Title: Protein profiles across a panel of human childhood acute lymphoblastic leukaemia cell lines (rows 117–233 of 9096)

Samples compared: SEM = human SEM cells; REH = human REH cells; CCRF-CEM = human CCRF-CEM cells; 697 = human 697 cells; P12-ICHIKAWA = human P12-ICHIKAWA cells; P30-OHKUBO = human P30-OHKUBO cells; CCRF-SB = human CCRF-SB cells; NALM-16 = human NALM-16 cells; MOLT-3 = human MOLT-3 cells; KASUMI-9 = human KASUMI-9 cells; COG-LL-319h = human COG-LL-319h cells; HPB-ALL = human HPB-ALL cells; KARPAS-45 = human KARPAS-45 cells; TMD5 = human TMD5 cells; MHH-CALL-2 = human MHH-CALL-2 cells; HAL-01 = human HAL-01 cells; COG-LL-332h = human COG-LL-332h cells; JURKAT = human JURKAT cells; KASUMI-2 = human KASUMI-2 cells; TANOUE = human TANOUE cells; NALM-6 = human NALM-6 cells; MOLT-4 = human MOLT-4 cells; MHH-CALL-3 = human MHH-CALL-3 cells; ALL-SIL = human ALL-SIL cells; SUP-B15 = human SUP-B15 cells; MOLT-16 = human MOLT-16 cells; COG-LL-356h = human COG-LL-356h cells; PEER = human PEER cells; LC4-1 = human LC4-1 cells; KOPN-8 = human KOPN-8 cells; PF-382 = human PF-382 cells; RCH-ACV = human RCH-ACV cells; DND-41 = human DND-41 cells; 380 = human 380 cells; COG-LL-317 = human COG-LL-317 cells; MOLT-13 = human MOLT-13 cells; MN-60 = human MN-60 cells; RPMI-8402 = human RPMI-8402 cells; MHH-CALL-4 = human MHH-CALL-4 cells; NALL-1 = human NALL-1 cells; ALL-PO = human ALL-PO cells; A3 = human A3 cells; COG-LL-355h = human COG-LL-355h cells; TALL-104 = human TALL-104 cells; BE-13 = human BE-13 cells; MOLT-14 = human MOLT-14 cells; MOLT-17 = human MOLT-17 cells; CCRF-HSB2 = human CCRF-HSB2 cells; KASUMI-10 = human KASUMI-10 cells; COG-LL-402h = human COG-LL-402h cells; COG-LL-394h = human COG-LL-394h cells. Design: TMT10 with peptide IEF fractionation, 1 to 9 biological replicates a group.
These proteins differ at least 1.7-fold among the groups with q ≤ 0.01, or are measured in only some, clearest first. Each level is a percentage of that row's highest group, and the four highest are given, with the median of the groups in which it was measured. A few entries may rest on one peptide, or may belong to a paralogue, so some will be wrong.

Gene	Accession	Protein name	Levels
HSH2D	Q96JZ2	Hematopoietic SH2 domain-containing protein	COG-LL-394h (100), MHH-CALL-4 (89), PEER (77), BE-13 (65), median of 51 (22)
CD70	P32970	CD70 antigen	TALL-104 (100), CCRF-SB (99), COG-LL-356h (90), TANOUE (69), median of 51 (16)
SH3RF3	Q8TEJ3	E3 ubiquitin-protein ligase SH3RF3	MHH-CALL-4 (100), COG-LL-355h (83), HAL-01 (75), 380 (56), median of 51 (12)
GBP2	P32456	Guanylate-binding protein 2	TALL-104 (100), MHH-CALL-2 (78), CCRF-SB (61), SUP-B15 (58), median of 51 (10)
MYEF2	ENSP00000267836.6	myelin expression factor 2	HPB-ALL (100), PF-382 (84), JURKAT (76), RPMI-8402 (75), median of 51 (38)
CEP112	ENSP00000440775.1	centrosomal protein 112	MOLT-14 (100), ALL-SIL (52), RPMI-8402 (51), MOLT-13 (50), median of 51 (24)
IGLL1	P15814	Immunoglobulin lambda-like polypeptide 1	NALL-1 (100), KASUMI-9 (100), SUP-B15 (97), P30-OHKUBO (96), median of 51 (23)
STXBP2	Q15833	Syntaxin-binding protein 2	TALL-104 (100), MOLT-16 (45), COG-LL-356h (39), CCRF-SB (34), median of 51 (27)
RDH13	Q8NBN7	Retinol dehydrogenase 13	MN-60 (100), TALL-104 (90), COG-LL-402h (84), TANOUE (77), median of 51 (52)
CPPED1	Q9BRF8	Serine/threonine-protein phosphatase CPPED1	COG-LL-394h (100), CCRF-HSB2 (90), COG-LL-355h (74), MOLT-16 (70), median of 51 (40)
CD74	P04233	HLA class II histocompatibility antigen gamma chain	COG-LL-355h (100), COG-LL-356h (99), 380 (92), RCH-ACV (90), median of 51 (26)
TENM4	Q6N022	Teneurin-4	P30-OHKUBO (100), 697 (98), LC4-1 (73), KASUMI-9 (71), median of 51 (15)
FAM169A	Q9Y6X4	Soluble lamin-associated protein of 75 kDa	TALL-104 (100), MOLT-17 (72), COG-LL-317 (65), COG-LL-402h (50), median of 51 (32)
DNMT3A	Q9Y6K1	DNA (cytosine-5)-methyltransferase 3A	HPB-ALL (100), MOLT-16 (68), COG-LL-355h (65), COG-LL-317 (63), median of 51 (29)
WDFY4	Q6ZS81	WD repeat- and FYVE domain-containing protein 4	CCRF-SB (100), COG-LL-356h (99), 380 (73), MN-60 (72), median of 51 (20)
ITK	Q08881	Tyrosine-protein kinase ITK/TSK	JURKAT (100), TALL-104 (94), A3 (68), MOLT-16 (67), median of 51 (13)
SH2D1A	O60880	SH2 domain-containing protein 1A	BE-13 (100), CCRF-CEM (88), MOLT-14 (81), MOLT-17 (61), median of 51 (10)
CRYBG3	Q68DQ2	Very large A-kinase anchor protein	KOPN-8 (100), SUP-B15 (31), KARPAS-45 (30), SEM (29), median of 51 (13)
ACY3	Q96HD9	N-acyl-aromatic-L-amino acid amidohydrolase (carboxylate-forming)	380 (100), SEM (44), TMD5 (25), RPMI-8402 (25), median of 51 (9)
AMOTL1	Q8IY63	Angiomotin-like protein 1	TMD5 (100), SUP-B15 (78), NALM-16 (61), RCH-ACV (56), median of 51 (39)
TNS3	Q68CZ2	Tensin-3	COG-LL-355h (100), RPMI-8402 (87), RCH-ACV (87), 380 (83), median of 51 (20)
CD1B	P29016	T-cell surface glycoprotein CD1b	DND-41 (100), MOLT-3 (83), HPB-ALL (81), P12-ICHIKAWA (61), median of 51 (9)
RIPK3	Q9Y572	Receptor-interacting serine/threonine-protein kinase 3	TALL-104 (100), KOPN-8 (64), COG-LL-394h (61), TANOUE (43), median of 51 (19)
CECR2	Q9BXF3	Chromatin remodeling regulator CECR2	MHH-CALL-4 (100), KARPAS-45 (71), P30-OHKUBO (69), KASUMI-2 (68), median of 51 (15)
CTTN	Q14247	Src substrate cortactin	TMD5 (100), CCRF-SB (67), HPB-ALL (67), KARPAS-45 (59), median of 51 (16)
BANK1	Q8NDB2	B-cell scaffold protein with ankyrin repeats	COG-LL-394h (100), KOPN-8 (88), MHH-CALL-4 (73), SEM (66), median of 51 (12)
SLC9A7	Q96T83	Sodium/hydrogen exchanger 7	COG-LL-355h (100), COG-LL-356h (56), KASUMI-10 (50), CCRF-SB (50), median of 51 (21)
DOCK11	ENSP00000487829.1	dedicator of cytokinesis 11	SUP-B15 (100), KASUMI-10 (83), COG-LL-394h (58), COG-LL-402h (50), median of 51 (27)
DOK2	O60496	Docking protein 2	TALL-104 (100), COG-LL-317 (65), MOLT-17 (56), CCRF-HSB2 (55), median of 51 (9)
DNTT	P04053	DNA nucleotidylexotransferase	RCH-ACV (100), SUP-B15 (83), HAL-01 (80), MHH-CALL-3 (79), median of 51 (18)
PNMA2	Q9UL42	Paraneoplastic antigen Ma2	RPMI-8402 (100), JURKAT (72), P12-ICHIKAWA (70), CCRF-CEM (67), median of 51 (11)
UBE2E2	Q96LR5	Ubiquitin-conjugating enzyme E2 E2	REH (100), COG-LL-394h (98), 380 (82), NALM-6 (81), median of 51 (32)
AGAP2	Q99490	Arf-GAP with GTPase, ANK repeat and PH domain-containing protein 2	TALL-104 (100), MOLT-13 (100), MOLT-14 (76), BE-13 (67), median of 51 (43)
GBP4	Q96PP9	Guanylate-binding protein 4	DND-41 (100), SUP-B15 (82), COG-LL-355h (73), NALM-6 (73), median of 51 (31)
LZTFL1	ENSP00000439522.1	leucine zipper transcription factor like 1	MOLT-4 (100), COG-LL-317 (99), PF-382 (86), RPMI-8402 (75), median of 51 (35)
HAAO	P46952	3-hydroxyanthranilate 3,4-dioxygenase	CCRF-SB (100), KASUMI-10 (96), COG-LL-394h (90), COG-LL-402h (78), median of 51 (19)
AASS	Q9UDR5	Alpha-aminoadipic semialdehyde synthase, mitochondrial	KASUMI-2 (100), KASUMI-9 (77), SEM (76), P30-OHKUBO (62), median of 51 (22)
TOX	O94900	Thymocyte selection-associated high mobility group box protein TOX	MOLT-3 (100), MOLT-4 (84), PF-382 (83), COG-LL-332h (77), median of 51 (25)
NCF4	Q15080	Neutrophil cytosol factor 4	MHH-CALL-4 (100), KASUMI-10 (68), COG-LL-394h (65), COG-LL-355h (63), median of 51 (23)
UBASH3A	P57075	Ubiquitin-associated and SH3 domain-containing protein A	COG-LL-317 (100), TALL-104 (93), CCRF-HSB2 (72), COG-LL-332h (70), median of 51 (15)
JAK2	O60674	Tyrosine-protein kinase JAK2	KASUMI-10 (100), COG-LL-355h (52), CCRF-SB (45), COG-LL-356h (41), median of 51 (22)
REEP5	Q00765	Receptor expression-enhancing protein 5	TALL-104 (100), COG-LL-355h (60), KOPN-8 (56), SUP-B15 (51), median of 51 (31)
PALM	O75781	Paralemmin-1	RCH-ACV (100), REH (83), ALL-PO (79), SUP-B15 (72), median of 51 (16)
SNX8	Q9Y5X2	Sorting nexin-8	TMD5 (100), COG-LL-355h (85), MHH-CALL-4 (82), CCRF-SB (79), median of 51 (29)
GAB1	Q13480	GRB2-associated-binding protein 1	MHH-CALL-4 (100), P30-OHKUBO (94), LC4-1 (90), HAL-01 (88), median of 51 (27)
CAMK4	Q16566	Calcium/calmodulin-dependent protein kinase type IV	HPB-ALL (100), MHH-CALL-3 (91), COG-LL-317 (79), JURKAT (73), median of 51 (23)
CLIP2	Q9UDT6	CAP-Gly domain-containing linker protein 2	KASUMI-10 (100), MHH-CALL-4 (81), MHH-CALL-2 (69), NALL-1 (58), median of 51 (25)
FAT1	Q14517	Protocadherin Fat 1	COG-LL-317 (100), COG-LL-319h (83), COG-LL-402h (68), 697 (62), median of 51 (17)
JAM2	P57087	Junctional adhesion molecule B	697 (100), KASUMI-2 (61), SEM (60), REH (55), median of 51 (14)
SPATA20	ENSP00000483295.1	spermatogenesis associated 20	TMD5 (100), MHH-CALL-2 (96), NALM-16 (88), COG-LL-394h (86), median of 51 (27)
VAMP8	Q9BV40	Vesicle-associated membrane protein 8	COG-LL-355h (100), COG-LL-394h (90), KASUMI-10 (86), KOPN-8 (81), median of 51 (33)
SLC27A2	O14975	Long-chain fatty acid transport protein 2	LC4-1 (100), CCRF-HSB2 (73), P30-OHKUBO (61), KASUMI-2 (58), median of 51 (14)
CYFIP1	ENSP00000486145.1	cytoplasmic FMR1 interacting protein 1	COG-LL-402h (100), SEM (20), ALL-PO (13), RCH-ACV (10), median of 51 (3)
FSCN1	Q16658	Fascin	SUP-B15 (100), TMD5 (95), COG-LL-355h (91), CCRF-SB (90), median of 51 (23)
LAT2	Q9GZY6	Linker for activation of T-cells family member 2	NALL-1 (100), COG-LL-394h (93), MHH-CALL-4 (78), MHH-CALL-2 (73), median of 51 (25)
UEVLD	Q8IX04	Ubiquitin-conjugating enzyme E2 variant 3	TALL-104 (100), COG-LL-356h (66), MHH-CALL-3 (60), NALM-16 (60), median of 51 (40)
FUCA1	P04066	Tissue alpha-L-fucosidase	COG-LL-355h (100), KASUMI-10 (85), TALL-104 (80), MHH-CALL-4 (65), median of 51 (14)
LCK	P06239	Tyrosine-protein kinase Lck	PF-382 (100), P12-ICHIKAWA (94), CCRF-HSB2 (92), TALL-104 (89), median of 51 (32)
POGLUT3	Q7Z4H8	Protein O-glucosyltransferase 3	COG-LL-394h (100), DND-41 (73), ALL-PO (73), RPMI-8402 (69), median of 51 (37)
S100A13	Q99584	Protein S100-A13	SUP-B15 (100), NALM-16 (90), TMD5 (59), RCH-ACV (51), median of 51 (14)
MYL4	ENSP00000442375.2	myosin light chain 4	COG-LL-402h (100), MOLT-3 (98), COG-LL-332h (66), MOLT-4 (49), median of 51 (7)
APOBEC3G	Q9HC16	DNA dC->dU-editing enzyme APOBEC-3G	TALL-104 (100), MHH-CALL-2 (74), KOPN-8 (68), MOLT-16 (55), median of 51 (19)
DCLK2	ENSP00000401916.2	doublecortin like kinase 2	COG-LL-402h (100), LC4-1 (73), KASUMI-9 (61), 697 (58), median of 51 (19)
OPTN	Q96CV9	Optineurin	TALL-104 (100), CCRF-HSB2 (45), CCRF-SB (42), COG-LL-355h (38), median of 51 (19)
RPS4Y1	P22090	Small ribosomal subunit protein eS4, Y isoform 1	COG-LL-332h (100), COG-LL-317 (95), COG-LL-356h (95), MN-60 (94), median of 51 (21)
COTL1	Q14019	Coactosin-like protein	CCRF-HSB2 (100), TALL-104 (100), CCRF-SB (77), MOLT-16 (64), median of 51 (16)
MARCKS	P29966	Myristoylated alanine-rich C-kinase substrate	HPB-ALL (100), CCRF-SB (82), COG-LL-356h (65), COG-LL-402h (59), median of 51 (7)
PLCL2	Q9UPR0	Inactive phospholipase C-like protein 2	KASUMI-9 (100), P30-OHKUBO (67), TALL-104 (61), MN-60 (47), median of 51 (23)
AMOT	Q4VCS5	Angiomotin	TMD5 (100), SUP-B15 (90), 697 (78), RCH-ACV (57), median of 51 (21)
HYI	ENSP00000361511.1	hydroxypyruvate isomerase (putative)	COG-LL-394h (100), COG-LL-355h (70), P12-ICHIKAWA (28), REH (27), median of 51 (16)
TLR1	Q15399	Toll-like receptor 1	MHH-CALL-2 (100), MHH-CALL-4 (85), KASUMI-10 (81), COG-LL-355h (73), median of 51 (28)
SLC8A1	P32418	Sodium/calcium exchanger 1	NALM-16 (100), MHH-CALL-2 (79), RCH-ACV (78), DND-41 (66), median of 51 (18)
CD1C	ENSP00000408755.1	CD1c molecule	COG-LL-317 (100), PF-382 (86), MOLT-3 (65), JURKAT (62), median of 51 (6)
ENOSF1	Q7L5Y1	Mitochondrial enolase superfamily member 1	COG-LL-317 (100), COG-LL-332h (60), KARPAS-45 (59), MOLT-16 (53), median of 51 (28)
ANTXR1	Q9H6X2	Anthrax toxin receptor 1	COG-LL-317 (100), PF-382 (84), KARPAS-45 (55), MOLT-3 (53), median of 51 (16)
HMGN5	P82970	High mobility group nucleosome-binding domain-containing protein 5	RPMI-8402 (100), PF-382 (79), MOLT-4 (78), TANOUE (75), median of 51 (46)
STX7	O15400	Syntaxin-7	380 (100), MN-60 (75), KASUMI-10 (64), COG-LL-394h (64), median of 51 (32)
STXBP5	Q5T5C0	Syntaxin-binding protein 5	TALL-104 (100), PEER (90), CCRF-CEM (78), COG-LL-317 (77), median of 51 (30)
PTPRE	P23469	Receptor-type tyrosine-protein phosphatase epsilon	COG-LL-355h (100), 380 (56), TMD5 (42), KOPN-8 (41), median of 51 (17)
CMTM3	ENSP00000457923.1	CKLF like MARVEL transmembrane domain containing 3	COG-LL-355h (100), HPB-ALL (94), COG-LL-394h (86), TALL-104 (81), median of 51 (30)
CAMSAP2	Q08AD1	Calmodulin-regulated spectrin-associated protein 2	SUP-B15 (100), 697 (59), KASUMI-2 (51), HAL-01 (48), median of 51 (20)
F11R	Q9Y624	Junctional adhesion molecule A	COG-LL-394h (100), COG-LL-355h (66), COG-LL-356h (55), CCRF-SB (55), median of 51 (29)
ADA2	ENSP00000406443.2	adenosine deaminase 2	TALL-104 (100), KASUMI-10 (57), MOLT-13 (51), RPMI-8402 (42), median of 51 (13)
EEIG1	Q5T9C2	Early estrogen-induced gene 1 protein	TALL-104 (100), ALL-SIL (58), MOLT-16 (54), CCRF-HSB2 (54), median of 51 (11)
RAB13	P51153	Ras-related protein Rab-13	SUP-B15 (100), TMD5 (99), SEM (86), NALM-16 (69), median of 51 (25)
SUSD3	ENSP00000475051.1	sushi domain containing 3	SUP-B15 (100), CCRF-SB (62), COG-LL-356h (44), MHH-CALL-4 (38), median of 51 (12)
EVI2B	P34910	Protein EVI2B	KOPN-8 (100), COG-LL-402h (88), SEM (84), MHH-CALL-2 (81), median of 51 (39)
TRIM72	Q6ZMU5	Tripartite motif-containing protein 72	MHH-CALL-3 (100), P30-OHKUBO (95), NALL-1 (94), KASUMI-9 (93), median of 51 (12)
ST6GAL1	P15907	Beta-galactoside alpha-2,6-sialyltransferase 1	COG-LL-356h (100), MN-60 (93), CCRF-SB (52), SEM (45), median of 51 (17)
PRKCQ	Q04759	Protein kinase C theta type	TALL-104 (100), COG-LL-317 (83), PEER (75), CCRF-CEM (74), median of 51 (25)
CHST15	Q7LFX5	Carbohydrate sulfotransferase 15	SUP-B15 (100), RCH-ACV (51), KASUMI-2 (46), COG-LL-355h (41), median of 51 (14)
PLCG2	P16885	1-phosphatidylinositol 4,5-bisphosphate phosphodiesterase gamma-2	MN-60 (100), 380 (74), CCRF-SB (71), COG-LL-356h (69), median of 51 (25)
OGFRL1	Q5TC84	Opioid growth factor receptor-like protein 1	380 (100), TANOUE (79), KASUMI-10 (73), COG-LL-355h (72), median of 51 (26)
CD3E	ENSP00000433975.1	CD3e molecule	TALL-104 (100), MOLT-16 (92), COG-LL-317 (90), DND-41 (84), median of 51 (18)
GLIPR2	Q9H4G4	Golgi-associated plant pathogenesis-related protein 1	TALL-104 (100), COG-LL-317 (74), CCRF-HSB2 (52), MOLT-3 (47), median of 51 (11)
FAM241A	Q8N8J7	Uncharacterized protein FAM241A	SUP-B15 (100), 697 (95), HAL-01 (74), NALM-6 (74), median of 51 (22)
PDLIM1	O00151	PDZ and LIM domain protein 1	NALM-6 (100), NALL-1 (75), MHH-CALL-4 (71), KASUMI-10 (71), median of 51 (32)
INPP1	P49441	Inositol polyphosphate 1-phosphatase	TALL-104 (100), CCRF-SB (97), MHH-CALL-2 (62), COG-LL-356h (62), median of 51 (20)
RMDN2	Q96LZ7	Regulator of microtubule dynamics protein 2	MN-60 (100), CCRF-SB (80), COG-LL-402h (74), TMD5 (56), median of 51 (26)
SAMHD1	Q9Y3Z3	Deoxynucleoside triphosphate triphosphohydrolase SAMHD1	KASUMI-10 (100), TALL-104 (87), MHH-CALL-4 (62), KOPN-8 (38), median of 51 (11)
VAV3	Q9UKW4	Guanine nucleotide exchange factor VAV3	RCH-ACV (100), KASUMI-2 (90), NALL-1 (77), RPMI-8402 (74), median of 51 (39)
RCBTB2	ENSP00000389910.2	RCC1 and BTB domain containing protein 2	MOLT-14 (100), MOLT-13 (88), P12-ICHIKAWA (43), KASUMI-10 (43), median of 51 (25)
RAB19	A4D1S5	Ras-related protein Rab-19	TALL-104 (100), KASUMI-10 (94), KOPN-8 (55), MHH-CALL-4 (47), median of 51 (17)
LAT	O43561	Linker for activation of T-cells family member 1	COG-LL-317 (100), P12-ICHIKAWA (95), CCRF-HSB2 (90), MOLT-16 (83), median of 51 (15)
KHDRBS3	O75525	KH domain-containing, RNA-binding, signal transduction-associated protein 3	NALM-16 (100), MHH-CALL-4 (92), RCH-ACV (79), COG-LL-355h (72), median of 51 (24)
ANXA5	P08758	Annexin A5	TALL-104 (100), COG-LL-402h (79), CCRF-HSB2 (77), COG-LL-356h (69), median of 51 (31)
FAS	P25445	Tumor necrosis factor receptor superfamily member 6	COG-LL-356h (100), TALL-104 (89), CCRF-SB (81), COG-LL-317 (47), median of 51 (13)
UBLCP1	Q8WVY7	Ubiquitin-like domain-containing CTD phosphatase 1	TALL-104 (100), COG-LL-402h (75), HPB-ALL (64), MOLT-14 (62), median of 51 (44)
SNCA	P37840	Alpha-synuclein	DND-41 (100), SEM (89), KASUMI-2 (75), COG-LL-402h (53), median of 51 (7)
JMY	Q8N9B5	Junction-mediating and -regulatory protein	KARPAS-45 (100), ALL-PO (75), COG-LL-317 (73), NALL-1 (72), median of 51 (53)
FCHO2	Q0JRZ9	F-BAR domain only protein 2	COG-LL-394h (100), COG-LL-355h (92), REH (74), SUP-B15 (64), median of 51 (14)
PLXNC1	O60486	Plexin-C1	KOPN-8 (100), TALL-104 (65), CCRF-SB (36), COG-LL-356h (25), median of 51 (12)
EMILIN1	Q9Y6C2	EMILIN-1	RCH-ACV (100), TMD5 (78), SUP-B15 (75), SEM (69), median of 51 (18)
ITGAL	P20701	Integrin alpha-L	TALL-104 (100), ALL-SIL (69), CCRF-HSB2 (66), BE-13 (45), median of 51 (11)
S100A1	P23297	Protein S100-A1	MHH-CALL-4 (100), SUP-B15 (98), NALL-1 (97), COG-LL-319h (51), median of 51 (10)
LXN	Q9BS40	Latexin	TMD5 (100), NALL-1 (81), NALM-16 (60), LC4-1 (58), median of 51 (31)
RGS10	O43665	Regulator of G-protein signaling 10	TALL-104 (100), DND-41 (84), CCRF-HSB2 (68), MOLT-3 (64), median of 51 (30)